## Lipid profile of wild-type and Jak1 gain-of-function (Spade) mouse ear skin from birth to 10 weeks, positive ion mode

Whole mouse ears from wild-type and Spade animals were collected at birth and at 4, 8 and 10 weeks of age and analysed by untargeted reversed-phase LC-MS/MS in positive ion mode, which captures neutral lipids such as triglycerides and cholesteryl esters along with phospholipids. Spade mice have a single amino acid change that keeps Jak1 constantly active, leading to an atopic dermatitis-like Th2 skin disease. Their barrier function is impaired by 4 weeks, and visible dermatitis with epidermal thickening appears from about 8 weeks.

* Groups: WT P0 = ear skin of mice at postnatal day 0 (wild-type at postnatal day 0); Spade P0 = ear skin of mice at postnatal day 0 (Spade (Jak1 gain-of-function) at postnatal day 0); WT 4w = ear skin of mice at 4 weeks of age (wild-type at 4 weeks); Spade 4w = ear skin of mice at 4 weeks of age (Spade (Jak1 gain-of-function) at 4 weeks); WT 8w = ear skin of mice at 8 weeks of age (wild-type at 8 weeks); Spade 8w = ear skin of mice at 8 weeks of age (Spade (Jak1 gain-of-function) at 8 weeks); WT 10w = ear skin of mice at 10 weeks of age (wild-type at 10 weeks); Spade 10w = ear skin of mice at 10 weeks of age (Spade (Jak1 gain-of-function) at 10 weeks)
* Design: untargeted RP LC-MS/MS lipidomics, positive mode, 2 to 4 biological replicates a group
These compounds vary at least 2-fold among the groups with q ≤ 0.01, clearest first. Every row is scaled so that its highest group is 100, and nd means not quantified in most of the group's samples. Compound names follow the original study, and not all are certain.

metabolite,WT P0,Spade P0,WT 4w,Spade 4w,WT 8w,Spade 8w,WT 10w,Spade 10w
TG 44:3,<1,<1,68,85,80,59,100,18
TG 16:1_16:1_18:3,<1,<1,46,41,72,52,100,18
TG 16:1_18:2_18:3,<1,<1,43,23,87,52,100,21
TG 16:1_16:1_17:1,<1,<1,87,67,88,55,100,22
TG 18:2_18:2_18:2,<1,1,67,40,68,52,100,19
DG 32:2,<1,<1,49,73,100,74,100,46
TG 18:2_18:2_22:6,<1,1,100,59,66,34,68,13
TG 14:1_16:1_22:6,<1,<1,80,100,86,58,90,17
TG 14:0_18:3_22:6,<1,<1,81,69,100,55,95,18
TG 16:1_18:1_18:2,<1,1,74,59,83,53,100,25
TG 16:1_16:1_20:5,<1,<1,82,76,89,57,100,17
TG 18:1_18:2_20:1,<1,3,85,65,66,36,100,14
TG 18:1_18:2_20:2,1,3,84,80,67,38,100,15
TG 17:1_18:1_18:2,<1,3,52,39,82,47,100,24
TG 16:0_18:1_22:4,<1,2,86,81,67,38,100,15
TG 17:1_18:1_18:1,<1,1,58,50,74,43,100,19
TG 16:1_17:1_18:1,<1,1,75,66,86,52,100,24
TG 16:1_16:1_22:6,<1,<1,86,65,100,57,94,19
TG 18:1_18:1_19:1,<1,2,56,47,63,34,100,14
TG 18:1_18:1_18:2,<1,4,61,52,68,43,100,19
TG 16:1_18:2_22:6,<1,2,94,64,100,52,84,20
TG 18:1_18:1_20:1,1,2,79,70,62,33,100,11
TG 18:1_18:1_18:1,1,4,73,76,74,44,100,16
TG 18:1_18:2_19:1,1,3,56,43,66,39,100,18
TG 16:0_18:1_18:2,<1,3,88,89,91,54,100,24
DG 36:4,3,5,57,43,100,86,88,59
CE 20:1,1,2,84,90,65,41,100,20
CE 22:1,1,1,90,98,57,39,100,28
TG 17:0_18:1_18:1,2,3,70,68,69,43,100,20
DG 34:3,4,4,34,36,96,95,100,50
TG 18:1_18:2_22:1,2,4,100,79,61,30,99,10
TG 18:1_19:1_20:1,2,3,79,75,60,33,100,11
TG 16:0_17:1_18:1,2,2,79,76,83,54,100,26
TG 18:0_18:1_18:1,2,3,87,91,65,41,100,14
PE 16:1_16:1,11,10,100,90,27,17,18,1
BMP 18:2_22:6,1,15,40,39,41,52,28,100
TG 18:1_20:1_20:1,2,3,73,74,54,28,100,8
TG 18:1_18:2_20:3,2,8,100,84,73,41,88,19
TG 18:1_18:1_19:0,2,3,79,80,65,38,100,14
DG 36:3,5,6,52,46,100,87,87,62
TG 16:0_16:1_18:1,1,2,96,100,88,55,96,26
TG 16:0_18:1_18:1,3,5,88,94,81,52,100,21
TG 18:1_18:2_22:6,3,8,100,68,66,28,50,12
DG 30:1,7,4,63,91,100,78,97,43
TG 18:2_22:6_22:6,2,6,100,50,60,23,37,9
TG 18:2_20:3_22:6,2,6,100,63,53,29,62,10
TG 16:0_18:1_22:1,2,4,86,89,59,33,100,9
SM 39:1;O2,9,10,74,79,98,100,100,59
TG 18:1_18:2_21:1,3,4,80,66,68,32,100,15
PC 19:0_18:2,8,14,89,99,82,90,78,100
SM 41:3;O2,8,15,71,72,100,83,97,57
PE 18:0_20:3,83,100,25,24,18,16,12,7
TG 16:0_16:1_22:6,3,2,100,87,71,36,57,14
TG 16:0_18:1_20:0,2,1,86,100,48,28,82,4
PG 16:0_18:2,18,9,93,100,73,89,75,78
SM 41:2;O2,12,13,67,61,100,73,98,46
CE 18:1,100,89,30,21,26,6,24,6
SM 14:0;O2/19:1,11,11,76,76,100,66,93,39
PC P-36:4,13,25,100,92,86,82,70,69
PC 44:2,10,11,79,100,78,85,69,55
TG 18:1_18:1_22:6,6,19,100,97,77,42,83,15
DG 34:2,12,9,59,69,100,86,94,53
TG 16:0_18:0_18:1,4,4,96,100,63,43,94,16
PC 39:6,11,15,78,48,99,87,100,60
TG 16:0_18:1_22:5,7,16,78,100,67,37,69,14
PC 17:1_18:2,15,18,89,100,77,77,72,59
PC 18:2_18:2,18,26,85,100,77,90,65,67
TG 18:2_20:1_22:5,5,11,100,69,52,29,71,14
TG 18:2_20:1_22:1,4,9,89,85,52,28,100,8
TG 16:0_18:1_19:0,6,6,89,100,67,42,96,18
TG 18:1_18:1_22:4,7,13,88,89,62,40,100,15
TG 16:0_17:0_18:1,6,5,92,96,74,51,100,27
TG 18:0_18:1_22:1,2,5,78,84,51,27,100,4
TG 48:1,<1,2,91,100,77,56,85,24
LPC 18:2,6,10,26,29,24,39,22,100
PC 24:0_18:2,17,17,64,100,57,85,50,59
TG 18:1_22:6_22:6,5,13,100,71,60,28,54,9
TG 18:2_20:3_22:1,7,14,77,100,49,29,89,10
PE 15:0_18:1,100,76,45,53,32,28,34,11
TG 16:0_16:0_18:1,5,4,93,100,76,55,94,23
PC 20:0_18:2,17,22,72,100,58,92,56,69
TG 18:1_20:1_22:1,5,7,67,79,46,26,100,6
PE 16:0_16:1,100,71,72,70,24,27,25,20
SM 41:1;O2,18,21,97,90,100,98,90,88
PC 30:2,21,15,100,94,33,40,30,23
PE 17:0_18:1,100,78,63,77,50,38,45,12
TG 16:0_18:1_22:6,6,11,100,88,60,33,56,16
DG 32:1,24,12,65,78,98,87,100,60
PC 23:0_18:2,20,25,55,100,57,96,47,50
PC 39:2,21,25,54,98,47,100,46,54
PC 22:0_18:2,20,30,63,97,49,100,44,83
SM 32:1;O2,18,19,94,100,77,52,64,31
TG 16:0_18:2_22:6,5,11,100,73,59,24,48,14
TG 18:1_20:1_22:5,12,27,95,100,61,33,79,16
PC 22:0_18:1,94,100,30,35,24,32,25,22
PE 17:1_18:2,21,21,81,100,72,69,74,41
TG 18:1_18:1_22:5,15,23,78,100,44,26,57,15
PC 16:0_22:6,20,22,99,59,99,95,100,71
PC 16:0_18:0,100,93,49,40,29,35,25,43
PC P-38:3,9,14,11,14,9,26,8,100
PE 40:1,100,92,28,35,16,29,17,14
PC 14:0_16:1,53,45,100,84,40,35,27,22
PC 16:1_16:1,28,25,99,100,70,60,55,34
SM 38:0;O2,24,25,85,81,94,100,91,100
PE 16:0_18:1,100,84,60,62,39,39,38,29
BMP 22:5_22:6,11,29,33,32,37,42,25,100
PE P-20:0/20:4,25,28,76,95,79,100,79,97
PC 14:0_16:0,100,92,67,73,35,37,33,29
PE 16:0_16:0,100,44,37,39,19,26,13,43
PC 18:0_22:6,21,25,88,51,100,89,93,75
PC 24:0_18:1,100,98,64,67,48,49,46,26
PC 37:6,24,29,96,80,93,100,94,88
PC 17:0_20:4,26,44,76,100,80,83,70,75
PE 18:0_18:1,100,91,58,57,44,43,41,32
PC 23:0_18:1,91,100,67,75,58,56,58,26
DG 36:2,21,17,80,73,100,83,100,63
PC P-42:4,15,21,42,42,36,48,41,100
PE P-20:0/22:6,30,34,96,100,88,95,77,89
PC P-36:3,16,24,29,34,29,42,26,100
PC 18:1_22:1,77,100,36,33,31,33,30,35
TG 16:0_22:6_22:6,7,16,100,81,47,29,39,11
CAR 22:6,16,24,20,10,100,73,28,61
PC 40:8,26,39,84,60,89,100,88,95
PC P-36:1,59,55,24,20,18,28,16,100
SM 14:0;O2/26:0,27,33,80,76,83,82,78,100
DG 42:0,84,100,29,76,28,73,27,63
LPC 18:0,31,32,75,61,64,83,46,100
PC 20:0_18:1,90,100,49,50,39,43,35,33
BMP 22:6_22:6,24,54,32,26,39,42,20,100
PE 18:1_20:1,25,26,68,87,100,59,83,25
BMP 20:5_22:6,18,22,28,28,31,36,24,100
SM 43:2;O2,30,31,86,79,93,100,80,92
PC P-34:1,21,21,22,25,21,24,19,100
PC P-36:2,23,24,16,18,14,22,14,100
SM 43:1;O2,39,37,100,93,90,56,79,31
CAR 20:2,17,11,36,18,99,46,42,100
PC 16:0_16:1,100,86,83,84,53,55,51,40
SM 42:3;O2,32,32,71,72,57,70,57,100
BMP 20:3_22:6,19,29,49,53,46,51,45,100
PC P-34:0,76,74,39,37,30,43,28,100
PC 18:0_18:1,94,100,66,59,52,48,48,37
LPC 26:0,79,100,84,91,74,61,67,31
DG 42:1,86,100,60,53,48,40,46,31
PC 16:0_18:1,100,97,70,67,55,56,52,45
CAR 18:2,21,11,25,11,61,51,50,100
LPC 24:1,80,96,45,47,35,52,34,100
CAR 22:5,38,19,27,8,100,62,43,82
PC P-36:0,41,36,31,28,30,28,25,100
PC P-40:4,29,36,45,43,28,54,35,100
LPC 22:0,76,89,53,84,44,100,42,98
LPC 25:0,83,100,72,90,74,67,63,35
PE 16:0_18:0,100,80,56,55,45,44,40,40
PC P-38:4,26,40,38,43,33,50,32,100
PC 15:0_16:1,100,79,69,67,49,46,48,41
CE 18:3,100,93,45,57,19,20,23,36
PC P-20:0,36,34,54,60,57,62,52,100
LPC 20:0,38,52,30,79,41,90,39,100
PC P-38:2,30,33,29,26,25,35,25,100
LPC 22:6,25,26,23,23,28,45,27,100
LPC 24:2,48,51,49,42,32,35,28,100
PG 18:0_18:1,100,96,52,47,38,49,39,74
PC 38:7,42,40,69,57,94,100,77,73
CE 20:4,76,100,41,49,27,36,21,67
PE 18:1_22:1,64,76,94,86,100,78,98,42
CAR 20:1,26,15,43,16,100,50,42,70
PC P-32:0,70,63,52,56,40,44,35,100
PS 18:0_22:6,75,100,75,63,66,56,50,40
PE P-18:0/20:3,85,100,52,55,37,41,33,46
PC P-22:0,38,47,55,46,36,43,34,100
PE 24:0_18:1,53,44,30,100,25,28,25,20
SM 14:0;O2/20:0,45,51,41,47,39,46,37,100
CE 18:2,100,97,58,82,52,35,38,71
PC 16:0_18:2,46,50,91,88,68,86,69,100
PE 16:0_20:4,100,100,72,76,49,67,53,70
PC 20:1_18:2,47,63,89,87,72,85,64,100
CAR 20:4,70,73,55,19,66,63,45,100
PC 20:2_20:4,42,76,99,93,63,86,65,100
PC 36:0,100,88,81,77,59,74,49,67
PC P-16:0/22:5,37,48,56,58,58,73,43,100
PE 18:1_20:4,82,100,77,77,61,60,61,49
PC 33:1,100,86,88,99,80,77,77,50
PC 18:0_22:4,70,100,69,65,43,63,41,74
PE 18:0_22:4,88,100,74,86,48,70,54,71
PC 22:1_18:2,45,60,70,81,57,66,48,100
PC 18:0_20:4,48,70,90,77,67,86,61,100
PE 38:7,100,78,96,90,91,85,92,49
PC P-18:0,41,48,38,45,50,65,42,100
PC 18:1_18:1,83,100,81,75,74,74,73,44
PE P-18:0/22:4,86,100,62,71,47,61,52,63
PC 18:2_24:2,74,79,68,63,44,69,40,100
PC P-36:5,46,57,100,79,84,48,37,59
PE 16:1_20:4,100,78,52,55,61,80,71,42
LPC 26:1,87,100,48,50,45,58,59,66

Triglycerides are barely detected in newborn ears of either genotype. From 4 weeks on they are abundant, but at 10 weeks they are markedly lower in Spade than in wild-type ears. Because skin triglycerides come mainly from sebaceous glands and fat, this drop may reflect a change in tissue composition of the inflamed, thickened ear rather than altered lipid synthesis; BMP 20:5_22:6 and SM 14:0;O2/20:0 instead peak in Spade ears at 10 weeks.